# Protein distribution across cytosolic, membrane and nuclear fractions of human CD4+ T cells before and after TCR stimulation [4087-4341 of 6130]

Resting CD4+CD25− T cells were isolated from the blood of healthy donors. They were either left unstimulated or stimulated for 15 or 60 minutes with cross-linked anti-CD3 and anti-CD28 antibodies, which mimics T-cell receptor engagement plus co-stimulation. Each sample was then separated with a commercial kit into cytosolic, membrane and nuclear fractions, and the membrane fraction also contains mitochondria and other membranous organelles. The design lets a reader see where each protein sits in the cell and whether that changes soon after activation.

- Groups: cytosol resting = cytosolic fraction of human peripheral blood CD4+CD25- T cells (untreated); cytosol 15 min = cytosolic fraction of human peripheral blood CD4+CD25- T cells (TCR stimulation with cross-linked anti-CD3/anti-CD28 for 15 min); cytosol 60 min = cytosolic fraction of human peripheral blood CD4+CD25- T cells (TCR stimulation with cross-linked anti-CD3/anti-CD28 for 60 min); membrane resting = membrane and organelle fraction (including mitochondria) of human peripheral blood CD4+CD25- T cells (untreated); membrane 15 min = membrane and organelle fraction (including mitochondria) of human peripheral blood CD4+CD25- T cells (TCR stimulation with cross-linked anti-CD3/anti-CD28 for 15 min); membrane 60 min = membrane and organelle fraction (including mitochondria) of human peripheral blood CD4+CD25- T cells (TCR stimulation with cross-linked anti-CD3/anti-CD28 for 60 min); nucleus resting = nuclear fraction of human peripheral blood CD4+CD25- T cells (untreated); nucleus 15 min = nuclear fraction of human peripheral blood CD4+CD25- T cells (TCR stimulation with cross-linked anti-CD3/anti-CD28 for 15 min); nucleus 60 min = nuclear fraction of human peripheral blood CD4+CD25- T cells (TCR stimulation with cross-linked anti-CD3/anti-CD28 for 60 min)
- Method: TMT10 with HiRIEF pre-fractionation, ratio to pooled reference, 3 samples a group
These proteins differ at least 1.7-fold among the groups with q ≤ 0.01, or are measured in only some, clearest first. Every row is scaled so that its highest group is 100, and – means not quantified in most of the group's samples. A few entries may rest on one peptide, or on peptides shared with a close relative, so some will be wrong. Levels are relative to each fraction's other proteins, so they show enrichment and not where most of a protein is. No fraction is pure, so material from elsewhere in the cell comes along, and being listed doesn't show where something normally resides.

gene	name	cytosol resting	cytosol 15 min	cytosol 60 min	membrane resting	membrane 15 min	membrane 60 min	nucleus resting	nucleus 15 min	nucleus 60 min
HIP1R	Huntingtin-interacting protein 1-related protein	100	100	93	63	67	73	39	41	51
TRBV10-1	T cell receptor beta variable 10-1	26	26	26	86	83	100	45	58	53
ATP6V1F	V-type proton ATPase subunit F	98	97	100	57	57	56	35	39	48
VPS28	Vacuolar protein sorting-associated protein 28 homolog	100	94	97	37	36	34	32	40	44
ALKBH4	Alpha-ketoglutarate-dependent dioxygenase alkB homolog 4	100	96	95	38	39	33	29	29	35
DOK1	Docking protein 1	99	100	90	37	38	33	26	26	25
NME1-NME2	NME1-NME2 readthrough	93	95	100	36	34	32	32	29	42
GARS1	Glycine--tRNA ligase	97	100	95	47	47	43	42	43	54
VIM	Vimentin	30	29	28	22	21	17	53	100	39
FPGT	fucose-1-phosphate guanylyltransferase	87	100	87	33	32	28	30	27	32
PTPRA	Receptor-type tyrosine-protein phosphatase alpha	41	43	45	100	93	100	75	72	85
HCFC1	host cell factor C1	32	37	31	50	51	53	98	91	100
CELF1	CUGBP, Elav-like family member 1	24	22	24	43	49	49	76	70	100
SDHAF4	Succinate dehydrogenase assembly factor 4, mitochondrial	23	27	27	92	81	100	32	33	22
STX17	Syntaxin-17	30	28	30	93	98	100	44	48	46
HEXA	Beta-hexosaminidase subunit alpha	100	100	98	61	56	63	22	27	29
SLC25A36	solute carrier family 25 member 36	49	54	54	93	100	96	40	41	27
B3GAT3	Galactosylgalactosylxylosylprotein 3-beta-glucuronosyltransferase 3	35	33	29	94	90	100	52	57	58
RALGAPA1	Ral GTPase-activating protein subunit alpha-1	94	96	100	45	46	43	43	39	46
EPB41L2	erythrocyte membrane protein band 4.1 like 2	33	32	31	91	83	100	49	46	42
BLOC1S6	Biogenesis of lysosome-related organelles complex 1 subunit 6	95	100	92	51	48	45	37	37	36
WDR74	WD repeat domain 74	30	32	30	39	42	41	85	92	100
ACTR1B	Beta-centractin	100	82	99	41	44	36	31	33	40
AFTPH	Aftiphilin	96	100	97	45	45	39	30	27	32
TRBV3-1	T cell receptor beta variable 3-1	25	21	26	97	90	100	58	57	72
SYNE1	spectrin repeat containing nuclear envelope protein 1	22	21	23	74	100	97	61	62	54
ITM2A	Integral membrane protein 2A	32	28	32	94	99	100	70	55	67
MGAT1	Alpha-1,3-mannosyl-glycoprotein 2-beta-N-acetylglucosaminyltransferase	29	30	33	95	92	100	51	44	45
PIGN	GPI ethanolamine phosphate transferase 1	28	25	28	88	84	100	36	49	55
GMPS	GMP synthase [glutamine-hydrolyzing]	100	99	99	73	78	74	43	41	40
BCL2	Apoptosis regulator Bcl-2	37	36	42	100	78	96	40	46	22
RASGRP2	RAS guanyl-releasing protein 2	95	99	100	55	54	52	47	41	49
VCP	Transitional endoplasmic reticulum ATPase	97	100	98	76	76	70	40	42	41
TMEM87A	transmembrane protein 87A	21	26	25	97	80	100	35	37	30
CTSZ	Cathepsin Z	92	100	94	53	57	55	26	32	35
ERLIN2	ER lipid raft associated 2	24	27	26	93	94	100	57	52	58
VPS13C	Intermembrane lipid transfer protein VPS13C	61	61	63	100	91	96	44	46	40
SYNJ2	Synaptojanin-2	94	95	100	67	64	59	39	37	37
UBE4B	Ubiquitin conjugation factor E4 B	98	98	100	52	53	48	37	37	38
NTMT1	N-terminal Xaa-Pro-Lys N-methyltransferase 1	96	100	96	31	28	25	27	29	36
PPIL3	Peptidyl-prolyl cis-trans isomerase-like 3	98	100	100	42	41	38	60	55	74
ZBTB8OS	zinc finger and BTB domain containing 8 opposite strand	94	100	89	25	28	20	22	19	23
KYAT3	Kynurenine--oxoglutarate transaminase 3	56	56	58	98	92	100	40	43	37
LPIN1	Phosphatidate phosphatase LPIN1	95	100	100	62	57	55	30	26	28
ENSP00000485630.2		38	36	30	89	87	100	32	37	19
ENSP00000490163.1		81	100	82	28	25	23	21	23	24
TOR1B	Torsin-1B	27	30	31	95	81	100	44	40	35
ARFIP1	Arfaptin-1	83	100	95	82	65	58	29	29	31
UMPS	Uridine 5'-monophosphate synthase	100	100	99	66	64	65	41	43	46
KIF13B	Kinesin-like protein KIF13B	100	99	100	49	49	47	39	40	50
EIF4G2	Eukaryotic translation initiation factor 4 gamma 2	100	98	95	53	55	53	37	36	44
NOA1	Nitric oxide-associated protein 1	36	36	35	94	85	100	75	66	82
CHMP2B	Charged multivesicular body protein 2b	98	94	100	38	35	32	25	31	33
HDAC3	Histone deacetylase 3	32	28	36	47	46	48	74	63	100
PRKCSH	protein kinase C substrate 80K-H	23	32	24	86	100	97	29	33	20
ZCRB1	zinc finger CCHC-type and RNA binding motif containing 1	25	28	30	52	47	48	74	59	100
DNAJC21	DnaJ heat shock protein family (Hsp40) member C21	98	100	92	44	44	41	47	45	57
BRAF	B-Raf proto-oncogene, serine/threonine kinase	100	86	90	30	30	29	25	17	32
SNAPC4	snRNA-activating protein complex subunit 4	30	32	28	48	53	55	97	83	100
PRKAR2A	cAMP-dependent protein kinase type II-alpha regulatory subunit	100	99	97	63	60	60	42	43	46
PAIP2	Polyadenylate-binding protein-interacting protein 2	86	100	84	31	28	26	23	28	28
TFCP2	Alpha-globin transcription factor CP2	87	89	100	30	39	30	49	53	76
ERGIC2	Endoplasmic reticulum-Golgi intermediate compartment protein 2	30	30	32	92	84	100	44	44	52
RPF1	Ribosome production factor 1	31	32	30	30	33	32	95	81	100
TMEM154	transmembrane protein 154	33	37	40	100	100	97	41	38	37
AKTIP	AKT-interacting protein	100	88	98	32	29	27	40	34	65
Mgu	Uroporphyrinogen-III synthase	91	100	91	30	32	27	33	24	37
TWF2	Twinfilin-2	100	100	100	38	38	34	47	42	46
NSRP1	Nuclear speckle splicing regulatory protein 1	33	33	32	86	83	85	94	88	100
RELA	RELA proto-oncogene, NF-kB subunit	97	100	90	34	33	34	35	29	51
NME6	NME/NM23 nucleoside diphosphate kinase 6	28	19	19	81	96	100	35	37	41
PGRMC1	Membrane-associated progesterone receptor component 1	35	38	35	97	89	100	60	53	54
DPP8	Dipeptidyl peptidase 8	98	100	98	38	38	35	29	27	34
RAB10	Ras-related protein Rab-10	38	38	39	99	91	100	49	48	44
ZFC3H1	Zinc finger C3H1 domain-containing protein	27	26	30	34	36	37	88	61	100
RNF40	E3 ubiquitin-protein ligase BRE1B	39	41	41	94	94	100	61	62	52
DIPK2A	Divergent protein kinase domain 2A	34	30	32	92	88	100	94	78	98
UGGT1	UDP-glucose:glycoprotein glucosyltransferase 1	38	37	36	92	84	100	43	45	39
CYTH1	Cytohesin-1	97	97	100	62	60	60	41	36	49
PSME3IP1	PSME3-interacting protein	98	100	95	59	60	57	41	33	49
IFNGR1	Interferon gamma receptor 1	28	27	27	97	94	100	43	47	31
PRPF40B	pre-mRNA processing factor 40 homolog B	37	39	37	87	89	100	70	66	73
KHSRP	Far upstream element-binding protein 2	47	44	44	97	96	100	57	53	51
UVRAG	UV radiation resistance-associated gene protein	100	97	99	61	56	55	40	37	49
C16orf54	Transmembrane protein C16orf54	35	30	36	84	93	100	47	52	36
PICALM	phosphatidylinositol binding clathrin assembly protein	100	97	82	63	66	72	32	32	37
ANAPC10	Anaphase-promoting complex subunit 10	42	43	44	29	30	34	70	71	100
EMC7	Endoplasmic reticulum membrane protein complex subunit 7	30	36	31	98	82	100	53	56	64
C2CD5	C2 domain-containing protein 5	95	100	91	49	47	46	36	36	36
HNRNPK	Heterogeneous nuclear ribonucleoprotein K	17	17	17	23	25	27	84	71	100
RPL13	Large ribosomal subunit protein eL13	98	100	98	47	46	46	44	38	43
RPL34	Large ribosomal subunit protein eL34	86	85	100	40	38	36	46	40	49
SDCBP	Syntenin-1	100	97	99	43	39	39	39	38	51
ILRUN	Protein ILRUN	100	100	97	46	40	39	31	31	37
PSMA2	Proteasome subunit alpha type-2	98	99	100	54	55	49	42	36	48
NDUFB9	NADH:ubiquinone oxidoreductase subunit B9	27	26	23	84	95	100	42	42	25
SUMF2	sulfatase modifying factor 2	35	34	33	100	93	100	47	44	42
RO60	RNA-binding protein RO60	100	97	96	71	68	67	44	41	47
FKBP5	Peptidyl-prolyl cis-trans isomerase FKBP5	81	80	84	100	100	100	46	50	43
RNF14	E3 ubiquitin-protein ligase RNF14	100	84	95	28	32	26	31	32	40
PPP3CC	Serine/threonine-protein phosphatase 2B catalytic subunit gamma isoform	94	100	99	34	34	35	30	22	23
PTGR3	Prostaglandin reductase 3	27	25	28	92	80	100	41	46	35
RAB15	Ras-related protein Rab-15	40	39	42	85	87	100	36	39	33
MEAK7	MTOR-associated protein MEAK7	80	100	76	48	52	42	25	35	38
PCTP	Phosphatidylcholine transfer protein	95	100	100	37	42	32	22	21	29
PHF10	PHD finger protein 10	37	38	38	32	32	34	82	80	100
CDC26	Anaphase-promoting complex subunit CDC26	88	88	100	37	37	33	95	62	95
POFUT2	GDP-fucose protein O-fucosyltransferase 2	45	40	39	84	94	100	35	39	30
ARK2N	Protein ARK2N	100	90	86	46	48	41	27	32	28
NFKBIE	NFKB inhibitor epsilon	98	100	100	48	44	38	33	38	39
BET1L	Bet1 golgi vesicular membrane trafficking protein like	20	21	21	93	81	100	41	46	31
TSPO	Translocator protein	28	26	30	90	82	100	43	41	48
AP1G1	AP-1 complex subunit gamma-1	92	96	100	57	54	53	42	41	48
ARL6	ADP-ribosylation factor-like protein 6	98	100	98	61	64	59	26	31	21
VTI1A	Vesicle transport through interaction with t-SNAREs homolog 1A	35	37	33	89	93	100	48	48	51
GSN	Gelsolin	100	100	87	26	25	25	40	37	67
WRB	tryptophan rich basic protein	25	27	27	85	92	100	50	48	40
TUBG1	Tubulin gamma-1 chain	48	48	52	34	32	32	78	69	100
DDX60L	DEAD-box helicase 60-like	97	97	100	42	42	39	49	46	61
RNF114	ring finger protein 114	97	100	100	38	37	35	46	45	42
CDC42	Cell division control protein 42 homolog	99	100	93	50	50	55	30	31	32
VPS37A	Vacuolar protein sorting-associated protein 37A	93	85	100	37	41	34	27	30	20
CUL4A	Cullin-4A	97	100	97	42	42	39	73	66	80
MAP4K5	Mitogen-activated protein kinase kinase kinase kinase 5	99	99	100	37	39	32	34	33	39
GBA2	Non-lysosomal glucosylceramidase	23	27	22	90	88	100	46	41	30
LIPT2	Octanoyl-[acyl-carrier-protein]:protein N-octanoyltransferase LIPT2, mitochondrial	27	34	33	100	81	89	74	81	94
NUDT16L1	nudix hydrolase 16 like 1	35	38	38	38	40	45	82	71	100
PHF23	PHD finger protein 23	34	31	42	91	90	100	41	45	33
APOL2	Apolipoprotein L2	36	39	47	94	94	100	37	42	30
FIS1	Mitochondrial fission 1 protein	38	40	40	99	87	100	42	39	36
DNLZ	DNL-type zinc finger protein	28	27	23	88	84	100	37	40	28
TSEN34	tRNA-splicing endonuclease subunit Sen34	100	94	95	67	65	72	36	35	32
BABAM2	BRISC and BRCA1-A complex member 2	92	95	97	42	39	38	89	80	100
UBQLN4	Ubiquilin-4	100	96	98	73	74	78	39	43	43
TPD52L2	Tumor protein D54	78	81	80	100	90	95	44	46	42
PSMA4	Proteasome subunit alpha type-4	100	100	100	53	55	51	35	34	41
COPS5	COP9 signalosome complex subunit 5	97	95	100	48	50	48	40	34	41
MED29	mediator complex subunit 29	32	28	30	65	67	75	94	100	91
RILPL2	RILP-like protein 2	82	100	93	39	37	34	30	28	27
DCAKD	dephospho-CoA kinase domain containing	31	38	27	100	96	98	50	52	39
POLG	DNA polymerase subunit gamma-1	37	38	34	92	88	95	81	87	100
TIMM21	Mitochondrial import inner membrane translocase subunit Tim21	31	33	30	86	83	100	74	75	94
RP9	Retinitis pigmentosa 9 protein	33	32	34	47	49	49	87	83	100
TK2	Thymidine kinase 2, mitochondrial	14	18	15	80	78	100	39	59	72
SLC1A5	Neutral amino acid transporter B(0)	29	30	27	94	89	100	41	54	53
USP19	Ubiquitin carboxyl-terminal hydrolase 19	100	97	99	55	55	55	37	36	42
TRIM24	Transcription intermediary factor 1-alpha	39	41	43	95	92	100	78	76	75
SEPSECS	O-phosphoseryl-tRNA(Sec) selenium transferase	85	85	100	35	32	25	33	32	44
ACY1	Aminoacylase-1	91	100	93	32	31	27	24	33	35
HCLS1	Hematopoietic lineage cell-specific protein	99	98	100	35	33	27	41	49	56
UBQLN1	Ubiquilin-1	99	100	96	47	46	42	44	34	45
AK6	Adenylate kinase isoenzyme 6	81	86	100	28	30	24	35	34	40
PAPOLA	Poly(A) polymerase alpha	100	95	88	64	62	63	34	35	39
PLEKHF1	Pleckstrin homology domain-containing family F member 1	96	100	99	34	35	29	32	36	35
PNISR	Arginine/serine-rich protein PNISR	35	34	35	77	78	78	82	81	100
IQSEC1	IQ motif and Sec7 domain 1	88	87	100	47	45	40	43	38	42
WDR59	GATOR2 complex protein WDR59	38	35	38	38	37	37	79	68	100
PTGR2	Prostaglandin reductase 2	96	100	88	29	25	26	11	18	15
CTU1	Cytoplasmic tRNA 2-thiolation protein 1	100	87	98	47	48	47	33	26	36
CPSF6	cleavage and polyadenylation specific factor 6	41	41	43	97	93	100	74	76	76
GZMH	Granzyme H	35	40	37	51	51	47	92	85	100
RPL37A	Large ribosomal subunit protein eL43	92	93	100	39	36	37	47	44	52
ICAM2	intercellular adhesion molecule 2	30	30	28	100	95	92	53	50	46
PWP1	PWP1 homolog, endonuclein	93	95	100	40	35	34	77	72	99
ABCB8	Mitochondrial potassium channel ATP-binding subunit	30	30	31	92	92	100	51	47	56
RPS20	Small ribosomal subunit protein uS10	96	100	93	44	45	40	39	39	52
UBXN7	UBX domain-containing protein 7	100	98	98	59	57	58	50	43	40
ICE2	Little elongation complex subunit 2	32	29	29	39	40	39	89	81	100
ENSP00000476225.1		24	23	22	92	81	100	32	39	25
SELENOT	Thioredoxin reductase-like selenoprotein T	23	31	26	94	84	100	39	51	54
ELK3	ETS domain-containing protein Elk-3	30	29	28	34	34	36	70	51	100
CKS1B	CDC28 protein kinase regulatory subunit 1B	100	95	98	42	40	37	33	35	35
GATD1	Glutamine amidotransferase-like class 1 domain-containing protein 1	93	100	97	39	39	36	33	26	32
MVB12A	Multivesicular body subunit 12A	95	87	100	31	29	28	26	27	26
GSTM4	glutathione S-transferase mu 4	82	100	100	23	20	18	31	58	36
ERP44	Endoplasmic reticulum resident protein 44	46	46	45	91	90	100	40	40	36
TCEA1	Transcription elongation factor A protein 1	95	100	93	60	63	62	43	41	44
CHCHD5	Coiled-coil-helix-coiled-coil-helix domain-containing protein 5	22	21	20	90	100	96	59	49	37
ITGA1	Integrin alpha-1	35	35	34	90	86	100	43	49	37
PSAP	Prosaposin	92	96	91	99	94	100	45	49	43
SIPA1	Signal-induced proliferation-associated protein 1	28	29	28	30	31	29	72	76	100
MON2	Protein MON2 homolog	93	99	100	36	32	32	38	33	43
EPHX1	Epoxide hydrolase 1	24	22	25	90	83	100	53	40	55
B3GLCT	Beta-1,3-glucosyltransferase	30	34	31	100	100	99	51	39	39
POP1	Ribonucleases P/MRP protein subunit POP1	33	38	35	58	58	59	85	80	100
DAG1	Dystroglycan 1	34	30	31	99	94	100	50	44	41
AASS	Alpha-aminoadipic semialdehyde synthase, mitochondrial	32	33	32	89	92	100	43	44	41
ATP6V0A1	V-type proton ATPase 116 kDa subunit a 1	24	24	24	85	81	100	59	51	57
RGS19	Regulator of G-protein signaling 19	24	26	27	90	82	100	51	56	40
PPP1R12C	Protein phosphatase 1 regulatory subunit 12C	92	100	89	40	36	41	33	29	30
TMX2	Thioredoxin-related transmembrane protein 2	31	26	26	92	99	100	48	50	35
ABR	Active breakpoint cluster region-related protein	84	88	100	31	30	30	30	25	25
GPN3	GPN-loop GTPase 3	87	91	100	37	38	34	33	33	36
YIPF4	Yip1 domain family member 4	33	32	33	92	89	100	71	72	71
CYB5A	Cytochrome b5	27	23	22	85	79	100	38	38	46
PRKRA	Interferon-inducible double-stranded RNA-dependent protein kinase activator A	100	91	91	45	44	40	57	52	61
TRIM23	E3 ubiquitin-protein ligase TRIM23	100	93	96	74	72	73	40	35	47
TRANK1	TPR and ankyrin repeat-containing protein 1	100	97	99	49	49	48	48	44	50
METTL2B	tRNA N(3)-cytidine methyltransferase METTL2B	98	100	99	34	33	30	33	34	56
GBF1	Golgi-specific brefeldin A-resistance guanine nucleotide exchange factor 1	100	98	97	57	60	62	43	42	45
ADAM10	Disintegrin and metalloproteinase domain-containing protein 10	43	41	43	100	92	98	48	50	45
ZNF551	Zinc finger protein 551	26	27	26	38	41	40	100	93	94
UBL5	Ubiquitin-like protein 5	65	68	64	32	37	32	100	71	87
DSP	Desmoplakin	19	15	17	17	14	15	35	38	100
WRN	Bifunctional 3'-5' exonuclease/ATP-dependent helicase WRN	33	37	36	65	62	66	94	83	100
STAMBPL1	AMSH-like protease	100	99	92	52	56	56	35	37	44
PCED1B	PC-esterase domain-containing protein 1B	26	25	27	32	36	36	100	80	98
ASCC2	Activating signal cointegrator 1 complex subunit 2	93	100	100	46	42	42	45	46	49
DUSP23	Dual specificity protein phosphatase 23	98	100	100	49	44	41	39	34	53
HDGF	Hepatoma-derived growth factor	100	98	97	83	84	90	41	43	39
COPS7A	COP9 signalosome complex subunit 7a	100	90	100	49	51	49	40	42	48
NEO1	Neogenin	32	35	34	99	92	100	63	54	53
BDH2	Dehydrogenase/reductase SDR family member 6	93	92	100	29	30	27	29	31	34
SUB1	Activated RNA polymerase II transcriptional coactivator p15	99	100	92	61	69	63	42	40	42
SPATA2L	Spermatogenesis-associated protein 2-like protein	94	100	96	34	33	31	22	21	18
P2RX4	purinergic receptor P2X 4	23	30	36	95	88	100	39	38	37
SNAPIN	SNARE-associated protein Snapin	99	100	98	67	67	64	42	37	36
ITGAL	integrin subunit alpha L	28	28	30	97	91	100	51	56	57
TOMM34	Mitochondrial import receptor subunit TOM34	99	100	98	45	48	41	35	35	38
KIF21B	Kinesin-like protein KIF21B	94	98	100	45	40	38	43	40	48
ABI3	ABI gene family member 3	100	96	100	49	47	43	43	36	46
ATP11C	ATPase phospholipid transporting 11C	38	42	36	88	94	100	61	54	56
TEX264	Testis-expressed protein 264	24	27	25	98	89	100	41	44	41
BID	BH3 interacting domain death agonist	100	92	97	35	38	30	26	33	44
SAAL1	Protein SAAL1	97	99	100	60	54	57	26	30	40
COG7	Conserved oligomeric Golgi complex subunit 7	90	90	100	69	65	63	41	35	43
DPY30	Protein dpy-30 homolog	37	38	38	51	52	54	94	90	100
RCAN3	Calcipressin-3	80	67	100	36	35	33	26	29	35
YRDC	Threonylcarbamoyl-AMP synthase	95	100	95	29	28	26	29	33	41
MTG2	mitochondrial ribosome associated GTPase 2	20	23	18	89	85	100	36	36	34
SAT2	spermidine/spermine N1-acetyltransferase family member 2	100	96	98	31	31	27	36	24	29
DDX59	Probable ATP-dependent RNA helicase DDX59	93	100	98	54	61	60	41	39	39
ANKRD17	ankyrin repeat domain 17	87	92	100	66	67	61	47	43	35
PISD	Phosphatidylserine decarboxylase proenzyme, mitochondrial	26	26	23	84	89	100	44	48	34
C12orf57	Protein C10	90	95	100	27	32	24	65	45	70
SLC38A10	Solute carrier family 38 member 10	28	31	29	97	95	100	53	48	49
COG3	Conserved oligomeric Golgi complex subunit 3	99	94	100	92	85	86	46	45	39
PRKCSH	Glucosidase 2 subunit beta	21	27	26	96	70	100	26	35	21
CLIC4	Chloride intracellular channel protein 4	100	100	98	28	29	17	26	25	35
CD3E	CD3e molecule	39	39	40	95	87	100	56	59	66
ZMAT3	Zinc finger matrin-type protein 3	35	33	41	36	34	36	92	87	100
CCNL1	Cyclin-L1	20	19	20	93	92	100	69	66	78
SLC9A6	Sodium/hydrogen exchanger 6	27	25	32	90	78	100	31	36	30
FUBP3	Far upstream element-binding protein 3	32	33	33	59	63	66	96	82	100
EOGT	EGF domain-specific O-linked N-acetylglucosamine transferase	32	34	33	94	86	100	47	45	44
SGSH	N-sulphoglucosamine sulphohydrolase	100	100	98	67	58	64	31	31	32
PRPF39	Pre-mRNA-processing factor 39	100	93	97	87	86	97	46	49	39
RAB3GAP2	Rab3 GTPase-activating protein non-catalytic subunit	100	100	100	52	50	52	39	41	46
POLR2K	DNA-directed RNA polymerases I, II, and III subunit RPABC4	54	48	53	29	28	27	100	73	99
C1R	complement C1r subcomponent	46	52	43	42	33	29	79	70	100
CD81	CD81 antigen	32	24	27	99	87	100	36	37	29
DNAJC7	DnaJ homolog subfamily C member 7	100	97	98	80	81	86	40	44	41
AP4B1	AP-4 complex subunit beta-1	97	100	93	39	39	37	32	37	37
TRAV19	T cell receptor alpha variable 19	22	25	27	97	100	86	53	59	78
BLOC1S2	Biogenesis of lysosome-related organelles complex 1 subunit 2	96	100	99	87	86	91	43	39	33